## Mouse stool metabolites across radiation doses with and without iron loading (negative-mode LC-MS)

Mice were infused with saline or iron dextran to mimic the iron overload of chronically transfused patients. They were then either left unirradiated or given total-body caesium-137 irradiation at 7 to 11 Gy in two fractions, and stool was sampled afterwards. Faecal metabolites reflect diet, host secretion and gut bacterial activity together.

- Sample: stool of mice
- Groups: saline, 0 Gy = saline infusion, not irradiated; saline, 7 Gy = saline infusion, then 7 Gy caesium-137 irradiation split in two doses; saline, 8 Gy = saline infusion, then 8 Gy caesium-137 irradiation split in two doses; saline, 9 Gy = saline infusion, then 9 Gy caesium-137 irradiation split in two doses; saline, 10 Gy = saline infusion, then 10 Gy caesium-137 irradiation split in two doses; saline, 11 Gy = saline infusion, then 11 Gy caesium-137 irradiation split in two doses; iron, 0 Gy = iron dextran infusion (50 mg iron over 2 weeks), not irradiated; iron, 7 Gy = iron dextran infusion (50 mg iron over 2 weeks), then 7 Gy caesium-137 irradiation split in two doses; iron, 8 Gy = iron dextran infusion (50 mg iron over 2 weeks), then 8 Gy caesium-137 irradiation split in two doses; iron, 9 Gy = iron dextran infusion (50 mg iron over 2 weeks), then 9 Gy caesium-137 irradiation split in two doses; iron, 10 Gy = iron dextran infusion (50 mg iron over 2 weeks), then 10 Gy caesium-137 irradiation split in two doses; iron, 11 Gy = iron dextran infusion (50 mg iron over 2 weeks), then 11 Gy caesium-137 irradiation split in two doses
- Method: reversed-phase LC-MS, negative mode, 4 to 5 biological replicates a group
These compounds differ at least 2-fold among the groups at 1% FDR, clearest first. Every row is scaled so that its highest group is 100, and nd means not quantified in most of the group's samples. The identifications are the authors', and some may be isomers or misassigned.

metabolite	saline, 0 Gy	saline, 7 Gy	saline, 8 Gy	saline, 9 Gy	saline, 10 Gy	saline, 11 Gy	iron, 0 Gy	iron, 7 Gy	iron, 8 Gy	iron, 9 Gy	iron, 10 Gy	iron, 11 Gy
Phosphate	100	2	2	3	3	2	12	2	2	37	2	3
GMP	100	7	6	6	9	11	21	12	8	13	9	8
Ribose 1-phosphate	100	18	30	38	61	36	39	41	10	20	22	11
2-Phosphoglyceric acid or 3-Phosphoglyceric acid	100	11	9	5	16	5	20	7	12	40	6	9
5-Hydroxyindoleacetic acid	100	6	15	14	12	13	46	16	11	5	19	2
Ascorbic acid	100	22	23	34	53	30	91	37	13	30	22	13
Dehydroascorbic acid	83	32	49	35	48	45	100	38	19	41	39	18
3D-(3,5/4)-Trihydroxycyclohexane-1,2-dione	58	66	41	30	36	54	37	51	61	92	40	100
Serotonin	15	100	69	41	40	56	15	45	38	47	48	56
Glucose	100	54	35	35	34	41	74	39	34	53	45	20
Phosphoenolpyruvic acid	100	29	27	20	16	19	46	14	13	24	20	16
Rhamnose	82	56	50	29	42	100	37	41	60	55	56	49
gamma-Oxalocrotonic acid	71	100	35	77	54	35	64	33	18	63	27	69
Sphinganine 1-phosphate	17	66	39	37	45	51	31	60	100	66	44	71
Docosapentaenoic acid	23	33	19	24	30	36	24	39	89	100	44	94
Mannitol	100	45	34	27	27	36	46	29	24	48	24	39
Citric acid	100	42	59	50	69	60	58	57	26	47	39	22
2-Oxoglutaramic acid	46	47	71	46	54	100	50	61	58	36	73	35
Ribose	100	73	47	57	45	48	98	38	38	57	38	41
Malic acid	57	50	100	35	72	74	46	80	84	44	68	26
Serine	89	94	75	71	87	100	73	76	53	80	79	28
Folic acid	69	87	32	46	53	92	57	34	36	98	100	53
Thymidine	43	55	100	36	40	68	36	58	85	48	88	30
N-Acetylornithine	78	82	54	42	31	37	75	31	37	100	45	44
Asparagine	91	78	70	57	66	100	62	39	64	66	63	42
trans-4-Hydroxyproline	46	100	91	56	73	80	55	62	43	66	60	40

Phosphate, GMP, phosphoglycerate, phosphoenolpyruvate and 5-hydroxyindoleacetic acid are highest in unirradiated saline-infused mice and much lower in every irradiated group. They are also lower in unirradiated iron-infused mice. Irradiation at these doses damages the intestinal lining and cuts food intake, so lower levels of diet-derived and bacterial metabolites may partly reflect eating and gut injury rather than altered metabolism alone.